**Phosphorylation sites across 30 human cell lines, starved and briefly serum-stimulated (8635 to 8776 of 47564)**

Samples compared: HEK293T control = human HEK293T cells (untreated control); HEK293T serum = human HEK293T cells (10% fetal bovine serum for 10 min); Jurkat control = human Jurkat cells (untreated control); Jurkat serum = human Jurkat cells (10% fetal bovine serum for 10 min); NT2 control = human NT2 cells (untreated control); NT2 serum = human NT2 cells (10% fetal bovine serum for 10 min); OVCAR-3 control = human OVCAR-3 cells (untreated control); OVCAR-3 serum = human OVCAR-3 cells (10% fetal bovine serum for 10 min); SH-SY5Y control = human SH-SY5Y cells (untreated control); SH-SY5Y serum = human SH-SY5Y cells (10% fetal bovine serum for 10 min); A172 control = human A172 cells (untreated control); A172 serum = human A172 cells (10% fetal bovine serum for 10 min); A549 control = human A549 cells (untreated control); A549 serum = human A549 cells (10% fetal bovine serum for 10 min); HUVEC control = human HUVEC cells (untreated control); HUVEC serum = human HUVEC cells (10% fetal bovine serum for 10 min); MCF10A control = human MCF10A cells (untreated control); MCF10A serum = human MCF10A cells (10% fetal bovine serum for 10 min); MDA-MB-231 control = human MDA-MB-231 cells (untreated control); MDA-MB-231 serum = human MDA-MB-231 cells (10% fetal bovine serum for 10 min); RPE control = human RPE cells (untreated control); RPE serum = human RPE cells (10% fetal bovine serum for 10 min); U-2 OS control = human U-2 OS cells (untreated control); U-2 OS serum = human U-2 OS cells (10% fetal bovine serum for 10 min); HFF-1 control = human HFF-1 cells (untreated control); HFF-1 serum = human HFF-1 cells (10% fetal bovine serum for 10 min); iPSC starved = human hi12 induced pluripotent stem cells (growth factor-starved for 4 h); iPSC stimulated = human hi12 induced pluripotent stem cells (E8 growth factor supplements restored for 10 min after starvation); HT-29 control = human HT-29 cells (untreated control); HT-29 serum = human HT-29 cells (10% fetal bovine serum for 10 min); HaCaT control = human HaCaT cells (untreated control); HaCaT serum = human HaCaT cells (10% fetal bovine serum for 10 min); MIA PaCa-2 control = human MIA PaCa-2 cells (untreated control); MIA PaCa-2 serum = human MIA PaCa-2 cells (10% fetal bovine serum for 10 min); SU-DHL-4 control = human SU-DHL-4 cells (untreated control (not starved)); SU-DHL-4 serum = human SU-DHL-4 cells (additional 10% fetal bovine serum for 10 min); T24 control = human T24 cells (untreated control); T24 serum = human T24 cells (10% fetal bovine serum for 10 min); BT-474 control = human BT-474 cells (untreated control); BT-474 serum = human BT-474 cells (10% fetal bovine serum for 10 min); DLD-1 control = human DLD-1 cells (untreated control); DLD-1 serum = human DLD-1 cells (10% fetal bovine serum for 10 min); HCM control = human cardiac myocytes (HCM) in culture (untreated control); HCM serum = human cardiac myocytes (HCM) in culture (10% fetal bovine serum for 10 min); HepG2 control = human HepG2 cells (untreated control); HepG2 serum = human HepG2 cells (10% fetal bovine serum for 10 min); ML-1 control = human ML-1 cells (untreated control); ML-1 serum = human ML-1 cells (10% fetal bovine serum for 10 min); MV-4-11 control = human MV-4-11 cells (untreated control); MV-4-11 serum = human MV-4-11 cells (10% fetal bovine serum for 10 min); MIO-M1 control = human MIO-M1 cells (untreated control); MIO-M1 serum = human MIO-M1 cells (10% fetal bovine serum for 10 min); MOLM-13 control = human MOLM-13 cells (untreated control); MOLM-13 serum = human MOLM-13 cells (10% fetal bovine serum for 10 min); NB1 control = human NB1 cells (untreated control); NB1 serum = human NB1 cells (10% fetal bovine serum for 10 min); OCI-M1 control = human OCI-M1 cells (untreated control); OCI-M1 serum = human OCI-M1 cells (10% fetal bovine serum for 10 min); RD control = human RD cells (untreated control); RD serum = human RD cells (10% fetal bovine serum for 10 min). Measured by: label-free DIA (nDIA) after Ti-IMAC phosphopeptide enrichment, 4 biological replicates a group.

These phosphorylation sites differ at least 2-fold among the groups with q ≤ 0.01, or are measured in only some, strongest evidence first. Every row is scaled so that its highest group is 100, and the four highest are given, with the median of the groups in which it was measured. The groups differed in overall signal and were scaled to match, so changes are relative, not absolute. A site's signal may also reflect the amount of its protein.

symbol,residue,protein id,protein name,levels
AKAP12,S353,Q02952,A-kinase anchor protein 12,"HCM serum (100), HCM control (87), HFF-1 control (50), HFF-1 serum (33), median of 34 (6)"
BRD8,S383,Q9H0E9,Bromodomain-containing protein 8,"SH-SY5Y control (100), SH-SY5Y serum (51), MIA PaCa-2 control (47), MIA PaCa-2 serum (38), median of 60 (7)"
SRRM2,S1233,Q9UQ35,Serine/arginine repetitive matrix protein 2,"iPSC stimulated (100), NT2 serum (86), MDA-MB-231 serum (79), MOLM-13 serum (72), median of 50 (34)"
WDR13,S81,Q9H1Z4,WD repeat-containing protein 13,"HFF-1 control (100), HCM control (85), MIO-M1 control (75), MDA-MB-231 serum (56), median of 52 (21)"
PRAG1,S907,Q86YV5,Inactive tyrosine-protein kinase PRAG1,"HT-29 serum (100), HT-29 control (87), HaCaT control (76), ML-1 control (37), median of 54 (11)"
PTPN14,S578,Q15678,Tyrosine-protein phosphatase non-receptor type 14,"A172 serum (100), A172 control (95), HUVEC control (80), T24 control (79), median of 50 (32)"
ATF7IP,S445,Q6VMQ6,Activating transcription factor 7-interacting protein 1,"HaCaT control (100), iPSC stimulated (92), NT2 serum (85), HaCaT serum (84), median of 60 (47)"
CASZ1,S1142,Q86V15,Zinc finger protein castor homolog 1,"BT-474 serum (100), BT-474 control (81), MCF10A serum (37), HaCaT serum (32), median of 24 (6)"
CARMIL2,S1381,Q6F5E8,"Capping protein, Arp2/3 and myosin-I linker protein 2","NB1 control (100), NB1 serum (94), SU-DHL-4 control (92), SU-DHL-4 serum (82), median of 54 (8)"
ARHGEF37,S665,A1IGU5,Rho guanine nucleotide exchange factor 37,"HaCaT control (100), MCF10A serum (58), MCF10A control (54), BT-474 control (47), median of 40 (6)"
PPP1R13B,S486,Q96KQ4,Apoptosis-stimulating of p53 protein 1,"MCF10A control (100), HUVEC serum (87), OVCAR-3 control (84), MCF10A serum (83), median of 52 (17)"
PDAP1,S176,Q13442,28 kDa heat- and acid-stable phosphoprotein,"HCM control (100), HCM serum (76), A172 serum (53), MIO-M1 serum (52), median of 60 (12)"
GPRIN1,S436,Q7Z2K8,G protein-regulated inducer of neurite outgrowth 1,"NB1 control (100), NB1 serum (100), SH-SY5Y serum (43), SH-SY5Y control (41), median of 44 (4)"
TICRR,S923,Q7Z2Z1,Treslin,"HEK293T serum (100), HEK293T control (87), NT2 serum (61), MOLM-13 control (53), median of 54 (23)"
PRDM16,S549,Q9HAZ2,Histone-lysine N-methyltransferase PRDM16,"RPE control (100), RPE serum (94), ML-1 control (48), ML-1 serum (47), median of 20 (19)"
BAG3,S173,O95817,BAG family molecular chaperone regulator 3,"RPE control (100), A172 control (99), HUVEC control (91), ML-1 control (86), median of 60 (30)"
ABI2,T364,Q9NYB9,Abl interactor 2,"RD control (100), NT2 serum (81), RD serum (67), T24 serum (66), median of 38 (21)"
TTC28,S2307,Q96AY4,Tetratricopeptide repeat protein 28,"HFF-1 control (100), HFF-1 serum (57), HCM control (50), HCM serum (40), median of 34 (16)"
MYO9A,S2425,B2RTY4,Unconventional myosin-IXa,"ML-1 control (100), HCM control (55), DLD-1 control (55), BT-474 control (53), median of 50 (9)"
IL6ST,S825,P40189,Interleukin-6 receptor subunit beta,"HCM control (100), HCM serum (71), HFF-1 control (68), HUVEC serum (42), median of 38 (3)"
KMT2C,S3526,Q8NEZ4,Histone-lysine N-methyltransferase 2C,"BT-474 control (100), BT-474 serum (90), HT-29 control (43), SU-DHL-4 control (43), median of 58 (14)"
ARHGAP4,S860,P98171,Rho GTPase-activating protein 4,"MV-4-11 serum (100), MV-4-11 control (98), OCI-M1 control (84), OCI-M1 serum (81), median of 16 (16)"
TP53BP1,S1430,Q12888,TP53-binding protein 1,"iPSC stimulated (100), NT2 serum (94), iPSC starved (83), RD serum (72), median of 60 (35)"
CNOT2,S157,Q9NZN8,CCR4-NOT transcription complex subunit 2,"HCM serum (100), HCM control (81), MCF10A serum (53), MIO-M1 serum (49), median of 38 (13)"
PSD4,S134,Q8NDX1,PH and SEC7 domain-containing protein 4,"MV-4-11 serum (100), MV-4-11 control (98), Jurkat control (94), Jurkat serum (94), median of 30 (10)"
MICAL3,S977,Q7RTP6,[F-actin]-monooxygenase MICAL3,"HaCaT control (100), SU-DHL-4 control (89), HaCaT serum (86), SU-DHL-4 serum (70), median of 20 (27)"
CEP170,T1533,Q5SW79,Centrosomal protein of 170 kDa,"NB1 serum (100), HCM serum (97), SH-SY5Y serum (71), NB1 control (65), median of 36 (19)"
ESYT1,S4,Q9BSJ8,Extended synaptotagmin-1,"T24 serum (100), OCI-M1 serum (47), OVCAR-3 serum (44), OCI-M1 control (42), median of 50 (9)"
REPS1,S767,Q96D71,RalBP1-associated Eps domain-containing protein 1,"HEK293T control (100), HEK293T serum (76), NT2 control (17), HFF-1 control (15), median of 50 (7)"
ATAD2,S670,Q6PL18,ATPase family AAA domain-containing protein 2,"SH-SY5Y control (100), MV-4-11 control (100), BT-474 control (98), MV-4-11 serum (95), median of 40 (36)"
NFKB1,S937,P19838,Nuclear factor NF-kappa-B p105 subunit,"MCF10A control (100), SU-DHL-4 control (94), MCF10A serum (86), SU-DHL-4 serum (60), median of 56 (23)"
PITPNM1,S593,O00562,Membrane-associated phosphatidylinositol transfer protein 1,"MCF10A control (100), RPE serum (69), RPE control (67), HCM control (67), median of 60 (14)"
BCL6,S404,P41182,B-cell lymphoma 6 protein,"SU-DHL-4 control (100), SU-DHL-4 serum (84), HT-29 control (36), HT-29 serum (35), median of 54 (5)"
MAST4,S1947,O15021,Microtubule-associated serine/threonine-protein kinase 4,"HUVEC control (100), MCF10A serum (92), HUVEC serum (66), MCF10A control (39), median of 22 (6)"
LYST,S2574,Q99698,Lysosomal-trafficking regulator,"HCM control (100), HCM serum (93), HFF-1 control (56), MIO-M1 control (42), median of 18 (6)"
CEP170,T644,Q5SW79,Centrosomal protein of 170 kDa,"HCM control (100), RPE serum (66), HCM serum (60), MIA PaCa-2 serum (58), median of 60 (9)"
SH2D3A,S125,Q9BRG2,SH2 domain-containing protein 3A,"MCF10A serum (100), MCF10A control (99), DLD-1 serum (87), DLD-1 control (83), median of 38 (6)"
TRERF1,T767,Q96PN7,Transcriptional-regulating factor 1,"MIA PaCa-2 serum (100), MIA PaCa-2 control (95), MCF10A control (92), MDA-MB-231 control (85), median of 50 (18)"
USP40,S1199,Q9NVE5,Ubiquitin carboxyl-terminal hydrolase 40,"HCM serum (100), MCF10A control (90), HCM control (89), HaCaT serum (87), median of 60 (23)"
SYTL1,S216,Q8IYJ3,Synaptotagmin-like protein 1,"MOLM-13 serum (100), MOLM-13 control (84), MCF10A serum (79), BT-474 serum (76), median of 36 (13)"
CCDC138,S49,Q96M89,Coiled-coil domain-containing protein 138,"HEK293T serum (100), NT2 serum (86), HEK293T control (84), Jurkat serum (58), median of 34 (14)"
MRPL9,S264,Q9BYD2,Large ribosomal subunit protein bL9m,"NT2 control (100), NT2 serum (89), OVCAR-3 control (67), A172 control (65), median of 56 (16)"
CIT,S480,O14578,Citron Rho-interacting kinase,"MDA-MB-231 serum (100), MDA-MB-231 control (95), MCF10A control (74), NB1 control (68), median of 54 (7)"
SLC9B2,S49,Q86UD5,Sodium/hydrogen exchanger 9B2,"HepG2 serum (100), HepG2 control (100), HFF-1 control (95), HFF-1 serum (84), median of 30 (24)"
PTK2,S840,Q05397,Focal adhesion kinase 1,"ML-1 control (100), ML-1 serum (98), HUVEC control (56), HT-29 control (50), median of 50 (24)"
VAMP4,S90,O75379,Vesicle-associated membrane protein 4,"HFF-1 serum (100), HFF-1 control (91), MCF10A serum (46), HCM serum (43), median of 56 (8)"
CEP170B,S1179,Q9Y4F5,Centrosomal protein of 170 kDa protein B,"MCF10A control (100), MCF10A serum (95), HaCaT serum (94), HFF-1 serum (88), median of 54 (33)"
PPFIBP2,S387,Q8ND30,Liprin-beta-2,"BT-474 control (100), DLD-1 control (100), MCF10A control (92), BT-474 serum (90), median of 50 (11)"
CARMIL2,S1176,Q6F5E8,"Capping protein, Arp2/3 and myosin-I linker protein 2","NB1 control (100), NB1 serum (91), A172 control (68), HCM control (57), median of 32 (11)"
RIF1,S2144,Q5UIP0,Telomere-associated protein RIF1,"iPSC starved (100), iPSC stimulated (98), Jurkat serum (71), NT2 serum (71), median of 60 (20)"
CAD,T1833,P27708,Multifunctional protein CAD,"A549 serum (100), A549 control (91), A172 control (88), HEK293T control (88), median of 58 (23)"
FARP2,S389,O94887,"FERM, ARHGEF and pleckstrin domain-containing protein 2","MIA PaCa-2 serum (100), MIA PaCa-2 control (47), A172 serum (36), A172 control (26), median of 16 (3)"
CAMSAP2,S1290,Q08AD1,Calmodulin-regulated spectrin-associated protein 2,"NB1 control (100), NB1 serum (83), HCM control (54), HCM serum (26), median of 34 (7)"
BOD1L1,S2905,Q8NFC6,Biorientation of chromosomes in cell division protein 1-like 1,"NT2 control (100), iPSC starved (95), iPSC stimulated (78), NT2 serum (71), median of 56 (35)"
TAB3,S506,Q8N5C8,TGF-beta-activated kinase 1 and MAP3K7-binding protein 3,"MCF10A serum (100), MCF10A control (32), MIO-M1 serum (32), HepG2 serum (24), median of 44 (9)"
RGS14,S20,O43566,Regulator of G-protein signaling 14,"Jurkat control (100), Jurkat serum (87), SU-DHL-4 control (58), SU-DHL-4 serum (50), median of 20 (9)"
BAIAP2,S395,Q9UQB8,BAR/IMD domain-containing adapter protein 2,"A172 control (100), A172 serum (91), ML-1 control (67), DLD-1 control (51), median of 34 (14)"
ANAPC1,S377,Q9H1A4,Anaphase-promoting complex subunit 1,"A549 control (100), A549 serum (95), SH-SY5Y control (93), SH-SY5Y serum (85), median of 60 (47)"
KRT8,S400,P05787,"Keratin, type II cytoskeletal 8","HepG2 serum (100), ML-1 control (84), HepG2 control (79), DLD-1 control (76), median of 28 (23)"
CABIN1,S1439,Q9Y6J0,Calcineurin-binding protein cabin-1,"Jurkat control (100), SH-SY5Y serum (75), MV-4-11 control (74), MV-4-11 serum (71), median of 54 (10)"
TANC1,T347,Q9C0D5,Protein TANC1,"RD control (100), RD serum (98), MCF10A control (95), HUVEC serum (70), median of 50 (11)"
FAM171A1,S824,Q5VUB5,Protein FAM171A1,"HUVEC control (100), HUVEC serum (81), RPE control (52), RPE serum (47), median of 46 (15)"
HNRNPL,S52,P14866,Heterogeneous nuclear ribonucleoprotein L,"SU-DHL-4 serum (100), SU-DHL-4 control (92), MIA PaCa-2 serum (60), HaCaT control (60), median of 52 (11)"
SNRNP200,S26,O75643,U5 small nuclear ribonucleoprotein 200 kDa helicase,"SH-SY5Y serum (100), HaCaT serum (91), T24 control (84), T24 serum (72), median of 56 (29)"
ARHGEF5,S1011,Q12774,Rho guanine nucleotide exchange factor 5,"OVCAR-3 control (100), BT-474 control (63), OVCAR-3 serum (60), BT-474 serum (22), median of 24 (5)"
MEF2A,S235,Q02078,Myocyte-specific enhancer factor 2A,"RPE control (100), SU-DHL-4 control (71), HUVEC control (68), SU-DHL-4 serum (58), median of 60 (11)"
SEC16A,S1207,O15027,Protein transport protein Sec16A,"BT-474 serum (100), BT-474 control (90), HUVEC serum (39), ML-1 serum (33), median of 48 (11)"
PKM,S519,P14618,Pyruvate kinase PKM,"HFF-1 control (100), HFF-1 serum (85), ML-1 control (80), ML-1 serum (74), median of 60 (14)"
USP54,S14,Q70EL1,Ubiquitin carboxyl-terminal hydrolase 54,"OVCAR-3 control (100), OVCAR-3 serum (59), RPE serum (30), U-2 OS control (29), median of 42 (6)"
TP53BP2,S783,Q13625,Apoptosis-stimulating of p53 protein 2,"A172 serum (100), A172 control (90), MDA-MB-231 serum (63), RPE serum (50), median of 56 (24)"
STIM1,S608,Q13586,Stromal interaction molecule 1,"MIO-M1 control (100), HepG2 control (94), HFF-1 control (89), HaCaT control (88), median of 60 (19)"
RABEP2,S189,Q9H5N1,Rab GTPase-binding effector protein 2,"HFF-1 control (100), HUVEC serum (67), MIO-M1 serum (63), HUVEC control (59), median of 58 (18)"
OSBPL7,S226,Q9BZF2,Oxysterol-binding protein-related protein 7,"HaCaT serum (100), HaCaT control (94), Jurkat control (32), HUVEC serum (31), median of 46 (6)"
SETX,S1330,Q7Z333,Probable helicase senataxin,"BT-474 serum (100), BT-474 control (79), HaCaT control (73), HaCaT serum (55), median of 52 (15)"
SERBP1,S353,Q8NC51,SERPINE1 mRNA-binding protein 1,"iPSC starved (100), HUVEC control (89), iPSC stimulated (88), HEK293T serum (83), median of 50 (43)"
FOSL1,S265,P15407,Fos-related antigen 1,"MDA-MB-231 control (100), MIA PaCa-2 control (100), MIA PaCa-2 serum (82), MDA-MB-231 serum (64), median of 42 (7)"
BCOR,S1410,Q6W2J9,BCL-6 corepressor,"HEK293T control (100), HEK293T serum (99), iPSC starved (77), SH-SY5Y control (75), median of 52 (9)"
SASH1,S721,O94885,SAM and SH3 domain-containing protein 1,"HUVEC control (100), HFF-1 control (65), HUVEC serum (54), HCM control (45), median of 54 (12)"
ANK1,S1486,P16157,Ankyrin-1,"OCI-M1 serum (100), OCI-M1 control (64), MIA PaCa-2 serum (17), MIA PaCa-2 control (12), median of 18 (2)"
TTC28,S4,Q96AY4,Tetratricopeptide repeat protein 28,"SH-SY5Y control (100), MV-4-11 serum (90), T24 control (82), MV-4-11 control (81), median of 44 (17)"
TNRC6C,S1521,Q9HCJ0,Trinucleotide repeat-containing gene 6C protein,"NB1 serum (100), NB1 control (94), BT-474 serum (44), DLD-1 serum (20), median of 42 (5)"
VPS52,S355,Q8N1B4,Vacuolar protein sorting-associated protein 52 homolog,"BT-474 serum (100), NB1 control (100), BT-474 control (99), HepG2 serum (99), median of 52 (47)"
RANBP2,S730,P49792,E3 SUMO-protein ligase RanBP2,"SH-SY5Y control (100), SH-SY5Y serum (74), HEK293T serum (58), HEK293T control (48), median of 34 (20)"
UACA,S1353,Q9BZF9,Uveal autoantigen with coiled-coil domains and ankyrin repeats,"HFF-1 serum (100), RPE control (82), RPE serum (80), T24 control (73), median of 48 (10)"
CHMP5,S98,Q9NZZ3,Charged multivesicular body protein 5,"HFF-1 serum (100), HCM serum (67), OVCAR-3 serum (46), HUVEC control (39), median of 58 (9)"
PXN,S244,P49023,Paxillin,"iPSC stimulated (100), A172 control (83), iPSC starved (72), MDA-MB-231 control (66), median of 54 (11)"
POU2F2,S55,P09086,"POU domain, class 2, transcription factor 2","SU-DHL-4 control (100), SU-DHL-4 serum (86), MV-4-11 serum (14), MV-4-11 control (13), median of 18 (7)"
PLS3,S326,P13797,Plastin-3,"HCM serum (100), HCM control (81), HaCaT control (71), ML-1 serum (51), median of 40 (12)"
SPN,S351,P16150,Leukosialin,"MOLM-13 control (100), MOLM-13 serum (100), MV-4-11 control (73), MV-4-11 serum (70), median of 16 (5)"
FAM120A,S513,Q9NZB2,Constitutive coactivator of PPAR-gamma-like protein 1,"T24 control (100), HaCaT control (97), T24 serum (85), HT-29 control (75), median of 34 (15)"
DCAF10,S36,Q5QP82,DDB1- and CUL4-associated factor 10,"MDA-MB-231 serum (100), U-2 OS serum (85), MIA PaCa-2 serum (74), A549 serum (67), median of 42 (14)"
ANLN,S54,Q9NQW6,Anillin,"MDA-MB-231 serum (100), U-2 OS control (91), U-2 OS serum (85), MDA-MB-231 control (85), median of 60 (35)"
KAT6B,S889,Q8WYB5,Histone acetyltransferase KAT6B,"OCI-M1 control (100), OCI-M1 serum (88), SU-DHL-4 control (67), SU-DHL-4 serum (56), median of 54 (3)"
TRIM24,S744,O15164,Transcription intermediary factor 1-alpha,"iPSC starved (100), Jurkat serum (94), iPSC stimulated (92), Jurkat control (83), median of 58 (22)"
ARHGAP31,S863,Q2M1Z3,Rho GTPase-activating protein 31,"HUVEC control (100), HUVEC serum (96), U-2 OS serum (66), U-2 OS control (62), median of 36 (13)"
CLK4,S138,Q9HAZ1,Dual specificity protein kinase CLK4,"MCF10A serum (100), MCF10A control (64), OCI-M1 serum (52), OCI-M1 control (50), median of 48 (11)"
NUP214,S666,P35658,Nuclear pore complex protein Nup214,"OVCAR-3 control (100), OVCAR-3 serum (88), NT2 control (56), iPSC starved (53), median of 52 (14)"
BUD13,S235,Q9BRD0,BUD13 homolog,"Jurkat control (100), SU-DHL-4 control (93), HT-29 serum (58), HaCaT control (55), median of 38 (8)"
KIF13A,S1529,Q9H1H9,Kinesin-like protein KIF13A,"OVCAR-3 serum (100), OVCAR-3 control (56), HaCaT control (43), A549 control (39), median of 24 (9)"
CTNNA1,T2,P35221,Catenin alpha-1,"MCF10A serum (100), MIO-M1 control (89), HT-29 control (84), MCF10A control (75), median of 24 (45)"
TACC1,S131,O75410,Transforming acidic coiled-coil-containing protein 1,"HepG2 serum (100), HepG2 control (93), HUVEC control (39), HFF-1 control (32), median of 26 (4)"
CDKN2AIP,S458,Q9NXV6,CDKN2A-interacting protein,"OCI-M1 serum (100), OCI-M1 control (75), MOLM-13 serum (74), MOLM-13 control (69), median of 46 (20)"
CDK13,S400,Q14004,Cyclin-dependent kinase 13,"MV-4-11 serum (100), SU-DHL-4 control (96), MV-4-11 control (80), MOLM-13 serum (79), median of 38 (20)"
SIK3,S978,Q9Y2K2,Serine/threonine-protein kinase SIK3,"HaCaT control (100), HaCaT serum (70), ML-1 serum (52), MIO-M1 serum (52), median of 32 (17)"
COPS7B,S225,Q9H9Q2,COP9 signalosome complex subunit 7b,"HFF-1 serum (100), RD serum (59), SU-DHL-4 serum (52), HCM serum (41), median of 26 (16)"
CEP170,S1160,Q5SW79,Centrosomal protein of 170 kDa,"A172 serum (100), HCM serum (99), HCM control (72), A172 control (67), median of 58 (16)"
ATN1,S645,P54259,Atrophin-1,"HFF-1 control (100), NB1 control (96), MIA PaCa-2 serum (92), NB1 serum (92), median of 60 (36)"
LENG1,S59,Q96BZ8,Leukocyte receptor cluster member 1,"OVCAR-3 serum (100), OVCAR-3 control (75), MV-4-11 control (45), OCI-M1 control (38), median of 60 (17)"
SNX17,S415,Q15036,Sorting nexin-17,"MV-4-11 serum (100), MV-4-11 control (86), NB1 serum (60), Jurkat control (54), median of 58 (5)"
KIAA1217,T470,Q5T5P2,Sickle tail protein homolog,"OVCAR-3 serum (100), MCF10A serum (76), HaCaT control (75), OVCAR-3 control (67), median of 32 (13)"
ARHGAP39,S246,Q9C0H5,Rho GTPase-activating protein 39,"MDA-MB-231 serum (100), iPSC starved (99), NT2 serum (96), NT2 control (95), median of 32 (35)"
MATR3,S14,P43243,Matrin-3,"SU-DHL-4 control (100), SU-DHL-4 serum (86), NT2 control (62), iPSC starved (51), median of 56 (29)"
AP3D1,S710,O14617,AP-3 complex subunit delta-1,"HFF-1 serum (100), HCM serum (47), A172 serum (42), A172 control (25), median of 44 (6)"
BCL11B,S398,Q9C0K0,B-cell lymphoma/leukemia 11B,"Jurkat serum (100), Jurkat control (98), U-2 OS control (8), A549 control (5), median of 14 (2)"
SAMD4A,S272,Q9UPU9,Protein Smaug homolog 1,"RD serum (100), MDA-MB-231 control (98), HUVEC control (88), RD control (86), median of 34 (7)"
TAF3,S667,Q5VWG9,Transcription initiation factor TFIID subunit 3,"MIA PaCa-2 serum (100), HEK293T serum (95), MIA PaCa-2 control (94), HEK293T control (94), median of 58 (41)"
HDAC4,S210,P56524,Histone deacetylase 4,"HCM control (100), HCM serum (100), HepG2 serum (93), HepG2 control (92), median of 28 (38)"
SRSF6,S314 and/or S316,Q13247,Serine/arginine-rich splicing factor 6,"HEK293T control (100), SH-SY5Y control (65), T24 serum (53), MIA PaCa-2 serum (45), median of 60 (5)"
CEP192,S804,Q8TEP8,Centrosomal protein of 192 kDa,"MDA-MB-231 serum (100), DLD-1 serum (55), MDA-MB-231 control (54), HCM serum (45), median of 56 (13)"
RUVBL1,S89,Q9Y265,RuvB-like 1,"HT-29 control (100), HT-29 serum (95), SH-SY5Y control (78), MIA PaCa-2 control (77), median of 52 (26)"
TTF1,S240,Q15361,Transcription termination factor 1,"SU-DHL-4 serum (100), SU-DHL-4 control (73), U-2 OS serum (31), U-2 OS control (30), median of 36 (12)"
PPP2R2A,S167,P63151,Serine/threonine-protein phosphatase 2A 55 kDa regulatory subunit B alpha isoform,"OCI-M1 serum (100), OCI-M1 control (99), iPSC starved (96), iPSC stimulated (82), median of 42 (14)"
TRPM4,S1103,Q8TD43,Transient receptor potential cation channel subfamily M member 4,"BT-474 serum (100), BT-474 control (83), HCM serum (63), HT-29 control (45), median of 32 (12)"
IL17RA,S708,Q96F46,Interleukin-17 receptor A,"MV-4-11 serum (100), MV-4-11 control (91), MOLM-13 control (61), MOLM-13 serum (59), median of 58 (6)"
LMO7,S1423,Q8WWI1,LIM domain only protein 7,"HT-29 serum (100), HT-29 control (92), A172 control (80), RPE control (69), median of 60 (7)"
TMEM132A,S529,Q24JP5,Transmembrane protein 132A,"HUVEC serum (100), BT-474 serum (97), BT-474 control (84), HUVEC control (67), median of 36 (18)"
BEND5,S361,Q7L4P6,BEN domain-containing protein 5,"SH-SY5Y serum (100), SH-SY5Y control (98), NT2 control (69), NB1 control (64), median of 18 (17)"
GPSM1,S413,Q86YR5,G-protein-signaling modulator 1,"HFF-1 serum (100), A172 serum (71), HUVEC serum (61), HUVEC control (49), median of 50 (8)"
FBXW9,T55,Q5XUX1,F-box/WD repeat-containing protein 9,"SH-SY5Y control (100), SH-SY5Y serum (96), A172 control (59), A172 serum (50), median of 58 (14)"
DNMBP,S496,Q6XZF7,Dynamin-binding protein,"T24 control (100), RPE control (64), RD control (60), HUVEC control (59), median of 46 (8)"
ACIN1,S655,Q9UKV3,Apoptotic chromatin condensation inducer in the nucleus,"Jurkat control (100), NT2 control (96), HEK293T control (76), SH-SY5Y control (75), median of 48 (13)"
PCYT1B,S319,Q9Y5K3,Choline-phosphate cytidylyltransferase B,"NT2 control (100), NT2 serum (75), iPSC starved (66), iPSC stimulated (54), median of 18 (18)"
SRSF4,S458,Q08170,Serine/arginine-rich splicing factor 4,"SH-SY5Y serum (100), MIA PaCa-2 control (96), HUVEC control (93), NT2 control (82), median of 58 (17)"
PRAG1,T632,Q86YV5,Inactive tyrosine-protein kinase PRAG1,"ML-1 control (100), A549 control (99), ML-1 serum (85), MCF10A control (75), median of 46 (23)"
OGFR,S617,Q9NZT2,Opioid growth factor receptor,"HaCaT control (100), HaCaT serum (97), MIA PaCa-2 serum (63), MIA PaCa-2 control (61), median of 60 (13)"
OGFR,S557,Q9NZT2,Opioid growth factor receptor,"HaCaT control (100), HaCaT serum (97), MIA PaCa-2 serum (63), MIA PaCa-2 control (61), median of 60 (13)"
PLEKHM3,T102,Q6ZWE6,Pleckstrin homology domain-containing family M member 3,"NB1 serum (100), RD serum (90), NB1 control (82), RD control (82), median of 42 (14)"
TNS1,Y734,Q9HBL0,Tensin-1,"HFF-1 serum (100), RPE serum (97), HFF-1 control (65), RPE control (48), median of 22 (8)"
LUZP1,S422,Q86V48,Leucine zipper protein 1,"HCM control (100), HCM serum (58), HUVEC control (53), MIO-M1 serum (37), median of 34 (10)"
ULK1,S775,O75385,Serine/threonine-protein kinase ULK1,"MCF10A serum (100), A172 serum (77), OVCAR-3 serum (68), ML-1 serum (56), median of 38 (14)"
CEP68,S435,Q76N32,Centrosomal protein of 68 kDa,"HFF-1 control (100), NB1 control (39), SH-SY5Y serum (36), SH-SY5Y control (34), median of 58 (8)"
AFDN,S557,P55196,Afadin,"OVCAR-3 serum (100), HEK293T serum (93), MDA-MB-231 serum (81), ML-1 serum (76), median of 46 (16)"